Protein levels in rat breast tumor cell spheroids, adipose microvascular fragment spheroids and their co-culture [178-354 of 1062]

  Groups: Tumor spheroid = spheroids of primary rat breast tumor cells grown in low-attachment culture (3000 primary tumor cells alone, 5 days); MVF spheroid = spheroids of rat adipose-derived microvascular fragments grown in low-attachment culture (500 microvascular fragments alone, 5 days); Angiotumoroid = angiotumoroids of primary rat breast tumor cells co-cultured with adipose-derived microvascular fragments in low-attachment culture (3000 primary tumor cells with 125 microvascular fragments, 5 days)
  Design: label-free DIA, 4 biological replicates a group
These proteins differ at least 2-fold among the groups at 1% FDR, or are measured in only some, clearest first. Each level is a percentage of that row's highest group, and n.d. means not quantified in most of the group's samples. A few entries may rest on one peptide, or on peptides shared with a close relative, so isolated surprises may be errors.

Dipeptidyl peptidase 4 (Dpp4): Tumor spheroid = n.d., MVF spheroid = 100, Angiotumoroid = 22; Junctional adhesion molecule C (Jam3): Tumor spheroid = 27, MVF spheroid = 100, Angiotumoroid = 70; CCN family member 3 (Ccn3): Tumor spheroid = 30, MVF spheroid = 15, Angiotumoroid = 100; Integrin subunit alpha 6 (Itga6): Tumor spheroid = n.d., MVF spheroid = 100, Angiotumoroid = 23; High mobility group protein HMG-I/HMG-Y (Hmga1): Tumor spheroid = 41, MVF spheroid = 20, Angiotumoroid = 100; Phytanoyl-CoA dioxygenase domain-containing protein 1 (Phyhd1): Tumor spheroid = n.d., MVF spheroid = 100, Angiotumoroid = 14; peptidylprolyl isomerase (Fkbp7): Tumor spheroid = 100, MVF spheroid = 56, Angiotumoroid = 22; NADH dehydrogenase [ubiquinone] 1 alpha subcomplex subunit 10, mitochondrial (Ndufa10): Tumor spheroid = 100, MVF spheroid = 53, Angiotumoroid = 23; N-acetyl-alpha-glucosaminidase (Naglu): Tumor spheroid = 27, MVF spheroid = 100, Angiotumoroid = 40; Reticulon-1 (Rtn1): Tumor spheroid = n.d., MVF spheroid = 100, Angiotumoroid = 19; CD48 antigen (Cd48): Tumor spheroid = n.d., MVF spheroid = 100, Angiotumoroid = 21; Methyltransferase like 7A (Mettl7a): Tumor spheroid = 21, MVF spheroid = 100, Angiotumoroid = 43; Mineralization regulator ANKH (Ankh): Tumor spheroid = 100, MVF spheroid = n.d., Angiotumoroid = 14; Tripeptidyl-peptidase 2 (Tpp2): Tumor spheroid = 34, MVF spheroid = 84, Angiotumoroid = 100; NADH dehydrogenase [ubiquinone] iron-sulfur protein 5 (Ndufs5): Tumor spheroid = 100, MVF spheroid = 69, Angiotumoroid = 23; Cellular retinoic acid-binding protein 1 (Crabp1): Tumor spheroid = 100, MVF spheroid = n.d., Angiotumoroid = 15; Putative hydrolase DDAH2 (Ddah2): Tumor spheroid = 30, MVF spheroid = 100, Angiotumoroid = 29; Glutathione S-transferase Mu 2 (Gstm2): Tumor spheroid = 30, MVF spheroid = 100, Angiotumoroid = 49; UDP-glucose:glycoprotein glucosyltransferase 1 (Uggt1): Tumor spheroid = 34, MVF spheroid = 100, Angiotumoroid = 49; Carbonic anhydrase 2 (Ca2): Tumor spheroid = 13, MVF spheroid = 100, Angiotumoroid = 55; Retinol-binding protein 2 (Rbp2): Tumor spheroid = n.d., MVF spheroid = 15, Angiotumoroid = 100; NADH dehydrogenase [ubiquinone] 1 alpha subcomplex subunit 8 (Ndufa8): Tumor spheroid = 100, MVF spheroid = 61, Angiotumoroid = 28; DNA replication licensing factor MCM4 (Mcm4): Tumor spheroid = 100, MVF spheroid = 16, Angiotumoroid = 18; D-aminoacyl-tRNA deacylase (Dtd1): Tumor spheroid = 100, MVF spheroid = 29, Angiotumoroid = 49; Long-chain-fatty-acid--CoA ligase 4 (Acsl4): Tumor spheroid = 19, MVF spheroid = 65, Angiotumoroid = 100.
Trafficking regulator of GLUT4 1 (Trarg1): Tumor spheroid = n.d., MVF spheroid = 100, Angiotumoroid = 21; Glycogenin-1 (Gyg1): Tumor spheroid = 100, MVF spheroid = 26, Angiotumoroid = 47; Ras GTPase-activating protein 1 (Rasa1): Tumor spheroid = 90, MVF spheroid = 34, Angiotumoroid = 100; V-type proton ATPase 116 kDa subunit a 1 (Atp6v0a1): Tumor spheroid = 26, MVF spheroid = 60, Angiotumoroid = 100; Tensin 1 (Tns1): Tumor spheroid = 55, MVF spheroid = 100, Angiotumoroid = 25; Scavenger receptor class B member 1 (Scarb1): Tumor spheroid = n.d., MVF spheroid = 100, Angiotumoroid = 20; Intercellular adhesion molecule 2 (Icam2): Tumor spheroid = n.d., MVF spheroid = 100, Angiotumoroid = 19; Tetraspanin (Tspan8): Tumor spheroid = n.d., MVF spheroid = 100, Angiotumoroid = 17; Regulator of G-protein signaling 3 (Rgs3): Tumor spheroid = 100, MVF spheroid = 19, Angiotumoroid = 49; Ras GTPase-activating protein 3 (Rasa3): Tumor spheroid = 100, MVF spheroid = 25, Angiotumoroid = 30; Peptidyl-prolyl cis-trans isomerase F, mitochondrial (Ppif): Tumor spheroid = 26, MVF spheroid = 79, Angiotumoroid = 100; Aquaporin-1 (Aqp1): Tumor spheroid = n.d., MVF spheroid = 100, Angiotumoroid = 24; 3-keto-steroid reductase/17-beta-hydroxysteroid dehydrogenase 7 (Hsd17b7): Tumor spheroid = 58, MVF spheroid = 26, Angiotumoroid = 100; Protein O-glucosyltransferase 3 (Poglut3): Tumor spheroid = 100, MVF spheroid = 42, Angiotumoroid = 22; Monocyte differentiation antigen CD14 (Cd14): Tumor spheroid = 24, MVF spheroid = 100, Angiotumoroid = 30; Ninjurin-1 (Ninj1): Tumor spheroid = 21, MVF spheroid = 100, Angiotumoroid = 75; Elastin microfibril interfacer 1 (Emilin1): Tumor spheroid = 34, MVF spheroid = 100, Angiotumoroid = 14; Bone marrow stromal antigen 2 (Bst2): Tumor spheroid = n.d., MVF spheroid = 100, Angiotumoroid = 25; CD9 antigen (Cd9): Tumor spheroid = 25, MVF spheroid = 100, Angiotumoroid = 52; Splicing factor 3b, subunit 1 (Sf3b1): Tumor spheroid = 28, MVF spheroid = 100, Angiotumoroid = 53; Recombination signal binding protein for immunoglobulin kappa J region (Rbpj): Tumor spheroid = 30, MVF spheroid = 53, Angiotumoroid = 100; Ly6-C antigen (Ly6c): Tumor spheroid = n.d., MVF spheroid = 100, Angiotumoroid = 13; NADH dehydrogenase [ubiquinone] iron-sulfur protein 3, mitochondrial (Ndufs3): Tumor spheroid = 100, MVF spheroid = 61, Angiotumoroid = 27; Integrin beta-3 (Itgb3): Tumor spheroid = n.d., MVF spheroid = 100, Angiotumoroid = 25; Microtubule-associated protein 1B (Map1b): Tumor spheroid = 61, MVF spheroid = 27, Angiotumoroid = 100.
cAMP-dependent protein kinase type I-alpha regulatory subunit (Prkar1a): Tumor spheroid = 100, MVF spheroid = 36, Angiotumoroid = 44; Cation-dependent mannose-6-phosphate receptor (M6pr): Tumor spheroid = 32, MVF spheroid = 100, Angiotumoroid = 55; Caveolin-1 (Cav1): Tumor spheroid = 25, MVF spheroid = 100, Angiotumoroid = 40; Melanoma-associated antigen D1 (Maged1): Tumor spheroid = 100, MVF spheroid = 31, Angiotumoroid = 52; RAB11 family interacting protein 5 (Rab11fip5): Tumor spheroid = 100, MVF spheroid = 26, Angiotumoroid = 35; C-type mannose receptor 2 (Mrc2): Tumor spheroid = 100, MVF spheroid = 63, Angiotumoroid = 28; Ferritin heavy chain (Fth1): Tumor spheroid = 20, MVF spheroid = 100, Angiotumoroid = 20; Interferon-induced transmembrane protein 3 (ifitm3): Tumor spheroid = 67, MVF spheroid = 100, Angiotumoroid = 20; Band 4.1-like protein 1 (Epb41l1): Tumor spheroid = n.d., MVF spheroid = 100, Angiotumoroid = 22; Stromal cell derived factor 2 (Sdf2): Tumor spheroid = 100, MVF spheroid = 30, Angiotumoroid = 52; NDUFA4, mitochondrial complex associated (Ndufa4): Tumor spheroid = 100, MVF spheroid = 53, Angiotumoroid = 24; ubiquitinyl hydrolase 1 (Otulin): Tumor spheroid = 100, MVF spheroid = 32, Angiotumoroid = 37; Ras-related protein Rap-2b (Rap2b): Tumor spheroid = 27, MVF spheroid = 75, Angiotumoroid = 100; 60S ribosomal protein L21 (ENSRNOG00000069381): Tumor spheroid = 100, MVF spheroid = 19, Angiotumoroid = 68; Extracellular sulfatase Sulf-1 (Sulf1): Tumor spheroid = n.d., MVF spheroid = 100, Angiotumoroid = 11; glutathione transferase (Gstt3): Tumor spheroid = 30, MVF spheroid = 100, Angiotumoroid = 54; Nectin cell adhesion molecule 2 (Nectin2): Tumor spheroid = 24, MVF spheroid = 100, Angiotumoroid = 42; Galectin-1 (Lgals1): Tumor spheroid = 100, MVF spheroid = 33, Angiotumoroid = 48; Bifunctional methylenetetrahydrofolate dehydrogenase/cyclohydrolase 2, mitochondrial (Mthfd2l): Tumor spheroid = n.d., MVF spheroid = 24, Angiotumoroid = 100; Prosaposin (Psap): Tumor spheroid = 32, MVF spheroid = 100, Angiotumoroid = 51; ADP-ribosyl cyclase/cyclic ADP-ribose hydrolase 2 (Bst1): Tumor spheroid = 28, MVF spheroid = 100, Angiotumoroid = 67; Inositol monophosphatase 2 (Impa2): Tumor spheroid = 100, MVF spheroid = n.d., Angiotumoroid = 28; Antileukoproteinase-like 3 (RGD1563818): Tumor spheroid = n.d., MVF spheroid = 100, Angiotumoroid = 23; Guanine nucleotide-binding protein subunit gamma (Gng12): Tumor spheroid = 32, MVF spheroid = 100, Angiotumoroid = 90; Catenin beta-1 (Ctnnb1): Tumor spheroid = 30, MVF spheroid = 100, Angiotumoroid = 43.
Ceruloplasmin (Cp): Tumor spheroid = 100, MVF spheroid = 91, Angiotumoroid = 33; Unconventional myosin-Ie (Myo1e): Tumor spheroid = 100, MVF spheroid = 25, Angiotumoroid = 30; Similar to guanylate binding protein family, member 6 (Gbp7): Tumor spheroid = 23, MVF spheroid = 100, Angiotumoroid = 47; Lysosomal cobalamin transport escort protein LMBD1 (Lmbrd1): Tumor spheroid = 26, MVF spheroid = 100, Angiotumoroid = 93; N-acylethanolamine-hydrolyzing acid amidase (Naaa): Tumor spheroid = n.d., MVF spheroid = 100, Angiotumoroid = 26; Signal transducer and activator of transcription (Stat1): Tumor spheroid = 100, MVF spheroid = 68, Angiotumoroid = 25; Histone H1.0 (H1-0): Tumor spheroid = 19, MVF spheroid = 100, Angiotumoroid = 72; Latexin (Lxn): Tumor spheroid = 100, MVF spheroid = 21, Angiotumoroid = 23; Prostacyclin synthase (Ptgis): Tumor spheroid = n.d., MVF spheroid = 100, Angiotumoroid = 30; BH3-interacting domain death agonist (Bid): Tumor spheroid = 77, MVF spheroid = 36, Angiotumoroid = 100; Glutamine synthetase (Glul): Tumor spheroid = 21, MVF spheroid = 100, Angiotumoroid = 40; Ectonucleotide pyrophosphatase/phosphodiesterase 4 (Enpp4): Tumor spheroid = n.d., MVF spheroid = 100, Angiotumoroid = 26; Endoplasmic reticulum aminopeptidase 1 (Erap1): Tumor spheroid = 63, MVF spheroid = 100, Angiotumoroid = 30; NADPH:adrenodoxin oxidoreductase, mitochondrial (Fdxr): Tumor spheroid = 100, MVF spheroid = 32, Angiotumoroid = 78; Triosephosphate isomerase (LOC500959): Tumor spheroid = 100, MVF spheroid = 13, Angiotumoroid = 19; Actin filament-associated protein 1 (Afap1): Tumor spheroid = 100, MVF spheroid = 30, Angiotumoroid = 14; Methanethiol oxidase (Selenbp1): Tumor spheroid = 30, MVF spheroid = 100, Angiotumoroid = 67; Galectin-3-binding protein (Lgals3bp): Tumor spheroid = 70, MVF spheroid = 100, Angiotumoroid = 29; Normal mucosa of esophagus-specific gene 1 protein (Nmes1): Tumor spheroid = 100, MVF spheroid = 18, Angiotumoroid = 58; Unconventional myosin-Ic (Myo1c): Tumor spheroid = 34, MVF spheroid = 100, Angiotumoroid = 55; Serine/threonine-protein kinase Nek7 (Nek7): Tumor spheroid = 100, MVF spheroid = 40, Angiotumoroid = 38; 5'-3' exonuclease PLD3 (Pld3): Tumor spheroid = 47, MVF spheroid = 100, Angiotumoroid = 37; Cysteine and glycine-rich protein 1 (Csrp1): Tumor spheroid = 100, MVF spheroid = 96, Angiotumoroid = 36; Fibrillin 1 (Fbn1): Tumor spheroid = n.d., MVF spheroid = 100, Angiotumoroid = 26; Iduronate 2-sulfatase (Ids): Tumor spheroid = 100, MVF spheroid = 43, Angiotumoroid = 25.
Microtubule-associated protein 1A (Map1a): Tumor spheroid = 100, MVF spheroid = 33, Angiotumoroid = 46; Synaptophysin-like 1 (Sypl1): Tumor spheroid = 35, MVF spheroid = 100, Angiotumoroid = 71; Amidophosphoribosyltransferase (Ppat): Tumor spheroid = 100, MVF spheroid = 28, Angiotumoroid = n.d.; SET and MYND domain containing 3 (Smyd3): Tumor spheroid = 100, MVF spheroid = 35, Angiotumoroid = 18; Arginase-1 (Arg1): Tumor spheroid = 17, MVF spheroid = 100, Angiotumoroid = 62; Inositol 1,4,5-trisphosphate-gated calcium channel ITPR3 (Itpr3): Tumor spheroid = 54, MVF spheroid = 30, Angiotumoroid = 100; Integrin beta (Itgb5): Tumor spheroid = 100, MVF spheroid = 79, Angiotumoroid = 38; C-C motif chemokine 2 (Ccl2): Tumor spheroid = 18, MVF spheroid = 75, Angiotumoroid = 100; Follistatin (Fst): Tumor spheroid = n.d., MVF spheroid = 100, Angiotumoroid = 15; Integrin beta-1 (Itgb1): Tumor spheroid = 31, MVF spheroid = 100, Angiotumoroid = 65; Nicotinamide phosphoribosyltransferase (Nampt): Tumor spheroid = 35, MVF spheroid = 57, Angiotumoroid = 100; Cytochrome P450 1B1 (Cyp1b1): Tumor spheroid = n.d., MVF spheroid = 100, Angiotumoroid = 34; Anthrax toxin receptor (Antxr2): Tumor spheroid = 36, MVF spheroid = 100, Angiotumoroid = 60; Gasdermin D (Gsdmd): Tumor spheroid = 35, MVF spheroid = 100, Angiotumoroid = 53; Cystatin-C (Cst3): Tumor spheroid = 100, MVF spheroid = 91, Angiotumoroid = 36; Ferric-chelate reductase 1 (Frrs1): Tumor spheroid = 100, MVF spheroid = 75, Angiotumoroid = 26; Syndecan-1 (Sdc1): Tumor spheroid = 100, MVF spheroid = 34, Angiotumoroid = 26; Anthrax toxin receptor 1 (Antxr1): Tumor spheroid = 100, MVF spheroid = 56, Angiotumoroid = 30; 1,4-alpha-glucan branching enzyme (Gbe1): Tumor spheroid = 37, MVF spheroid = 37, Angiotumoroid = 100; Proliferating cell nuclear antigen (Pcna): Tumor spheroid = 100, MVF spheroid = 64, Angiotumoroid = 29; Rho GTPase activating protein 22 (Arhgap22): Tumor spheroid = 100, MVF spheroid = n.d., Angiotumoroid = 27; Vasorin (Vasn): Tumor spheroid = 100, MVF spheroid = 27, Angiotumoroid = 36; Multidrug resistance-associated protein 1 (Abcc1): Tumor spheroid = 31, MVF spheroid = 100, Angiotumoroid = 88; Nuclear factor of activated T-cells, cytoplasmic 4 (Nfatc4): Tumor spheroid = 97, MVF spheroid = 100, Angiotumoroid = 25; BAR/IMD domain-containing adapter protein 2 (Baiap2): Tumor spheroid = 100, MVF spheroid = 31, Angiotumoroid = 69.
Splicing factor 3a, subunit 3 (Sf3a3): Tumor spheroid = 31, MVF spheroid = 100, Angiotumoroid = 56; Interleukin-1 receptor type 1 (Il1r1): Tumor spheroid = 31, MVF spheroid = 100, Angiotumoroid = 18; Glycerol-3-phosphate dehydrogenase [NAD(+)], cytoplasmic (Gpd1): Tumor spheroid = n.d., MVF spheroid = 100, Angiotumoroid = 28; Nucleophosmin/nucleoplasmin, 3 (Npm3): Tumor spheroid = 35, MVF spheroid = 100, Angiotumoroid = 48; Cyclin-dependent kinase 4 inhibitor B (Cdkn2b): Tumor spheroid = 100, MVF spheroid = 29, Angiotumoroid = 72; Lon protease homolog, mitochondrial (Lonp1): Tumor spheroid = 35, MVF spheroid = 69, Angiotumoroid = 100; EGF containing fibulin extracellular matrix protein 2 (Efemp2): Tumor spheroid = 100, MVF spheroid = 57, Angiotumoroid = 18; Renin receptor (Atp6ap2): Tumor spheroid = 80, MVF spheroid = 25, Angiotumoroid = 100; Fos-related antigen 2 (Fosl2): Tumor spheroid = 28, MVF spheroid = 100, Angiotumoroid = 68; Spectrin beta chain (Sptbn1): Tumor spheroid = 28, MVF spheroid = 100, Angiotumoroid = 41; Alanyl-tRNA editing protein Aarsd1 (Aarsd1): Tumor spheroid = 100, MVF spheroid = 53, Angiotumoroid = 24; Heparan sulfate 2-O-sulfotransferase 1 (Hs2st1): Tumor spheroid = 100, MVF spheroid = 30, Angiotumoroid = 64; Adenylate kinase 4, mitochondrial (Ak4): Tumor spheroid = 35, MVF spheroid = 70, Angiotumoroid = 100; Glutathione hydrolase 1 proenzyme (Ggt1): Tumor spheroid = 18, MVF spheroid = 40, Angiotumoroid = 100; NAD(+) kinase (Nadk): Tumor spheroid = 25, MVF spheroid = 100, Angiotumoroid = 56; Growth-regulated alpha protein (Cxcl1): Tumor spheroid = 21, MVF spheroid = 53, Angiotumoroid = 100; Transcriptional activator protein Pur-alpha (Pura): Tumor spheroid = 38, MVF spheroid = 99, Angiotumoroid = 100; Xanthine dehydrogenase/oxidase (Xdh): Tumor spheroid = 100, MVF spheroid = 53, Angiotumoroid = 37; Exopolyphosphatase PRUNE1 (Prune1): Tumor spheroid = 100, MVF spheroid = 29, Angiotumoroid = 55; NADH dehydrogenase [ubiquinone] iron-sulfur protein 2, mitochondrial (Ndufs2): Tumor spheroid = 100, MVF spheroid = 64, Angiotumoroid = 36; Ataxin-10 (Atxn10): Tumor spheroid = 100, MVF spheroid = 35, Angiotumoroid = 33; Potassium channel tetramerization domain containing 12 (Kctd12): Tumor spheroid = n.d., MVF spheroid = 100, Angiotumoroid = 35; Choline transporter-like protein 1 (Slc44a1): Tumor spheroid = n.d., MVF spheroid = 100, Angiotumoroid = 29; Pyrroline-5-carboxylate reductase 2 (Pycr2): Tumor spheroid = 96, MVF spheroid = 37, Angiotumoroid = 100; Sphingosine-1-phosphate lyase 1 (Sgpl1): Tumor spheroid = 100, MVF spheroid = 35, Angiotumoroid = 84.
Phospholipase B-like 1 (Plbd1): Tumor spheroid = n.d., MVF spheroid = 100, Angiotumoroid = 31; Transforming growth factor, beta induced (Tgfbi): Tumor spheroid = 100, MVF spheroid = 20, Angiotumoroid = 25; Ribonucleoside-diphosphate reductase (Rrm1): Tumor spheroid = 100, MVF spheroid = 20, Angiotumoroid = n.d.; Fatty acid synthase (Fasn): Tumor spheroid = 95, MVF spheroid = 42, Angiotumoroid = 100; Transforming growth factor beta-1-induced transcript 1 protein (Tgfb1i1): Tumor spheroid = 100, MVF spheroid = 16, Angiotumoroid = n.d.; Deoxyhypusine synthase (Dhps): Tumor spheroid = 63, MVF spheroid = 31, Angiotumoroid = 100; Platelet-derived growth factor receptor beta (Pdgfrb): Tumor spheroid = 100, MVF spheroid = 83, Angiotumoroid = 29; TNF alpha induced protein 8 (Tnfaip8): Tumor spheroid = 57, MVF spheroid = 32, Angiotumoroid = 100; Lymphocyte-specific protein 1 (Lsp1): Tumor spheroid = n.d., MVF spheroid = 100, Angiotumoroid = 28; Phospholipase D family, member 4 (Pld4): Tumor spheroid = n.d., MVF spheroid = 100, Angiotumoroid = 28; Cytosolic acyl coenzyme A thioester hydrolase (Acot7): Tumor spheroid = 70, MVF spheroid = 36, Angiotumoroid = 100; Diphosphoinositol polyphosphate phosphohydrolase 2 (Nudt4): Tumor spheroid = 100, MVF spheroid = 24, Angiotumoroid = 34; Replication protein A3 (Rpa3): Tumor spheroid = 100, MVF spheroid = 35, Angiotumoroid = 24; Calponin (Cnn2): Tumor spheroid = 98, MVF spheroid = 100, Angiotumoroid = 32; Branched-chain-amino-acid aminotransferase, cytosolic (Bcat1): Tumor spheroid = 100, MVF spheroid = 36, Angiotumoroid = 46; Angiopoietin-like 2 (Angptl2): Tumor spheroid = 100, MVF spheroid = 19, Angiotumoroid = 18; Laminin subunit alpha 4 (Lama4): Tumor spheroid = 38, MVF spheroid = 100, Angiotumoroid = 23; Histone deacetylase 6 (Hdac6): Tumor spheroid = 100, MVF spheroid = 30, Angiotumoroid = 60; Peptidyl-prolyl cis-trans isomerase D (Ppid): Tumor spheroid = 100, MVF spheroid = 40, Angiotumoroid = 66; Ornithine aminotransferase, mitochondrial (Oat): Tumor spheroid = 34, MVF spheroid = 37, Angiotumoroid = 100; Solute carrier family 7 member 11 (Slc7a11): Tumor spheroid = n.d., MVF spheroid = 25, Angiotumoroid = 100; Cytochrome c oxidase subunit 4 isoform 1, mitochondrial (Cox4i1): Tumor spheroid = 79, MVF spheroid = 100, Angiotumoroid = 34; Ring finger protein 149 (Rnf149): Tumor spheroid = 28, MVF spheroid = 77, Angiotumoroid = 100; Centrosomal protein 170 (Cep170): Tumor spheroid = 100, MVF spheroid = 39, Angiotumoroid = 69; Sodium/nucleoside cotransporter 2 (Slc28a2): Tumor spheroid = n.d., MVF spheroid = 100, Angiotumoroid = 24.
Serine--tRNA ligase, cytoplasmic (Sars1): Tumor spheroid = 100, MVF spheroid = 40, Angiotumoroid = 88; Solute carrier family 23 member 2 (Slc23a2): Tumor spheroid = 18, MVF spheroid = 45, Angiotumoroid = 100.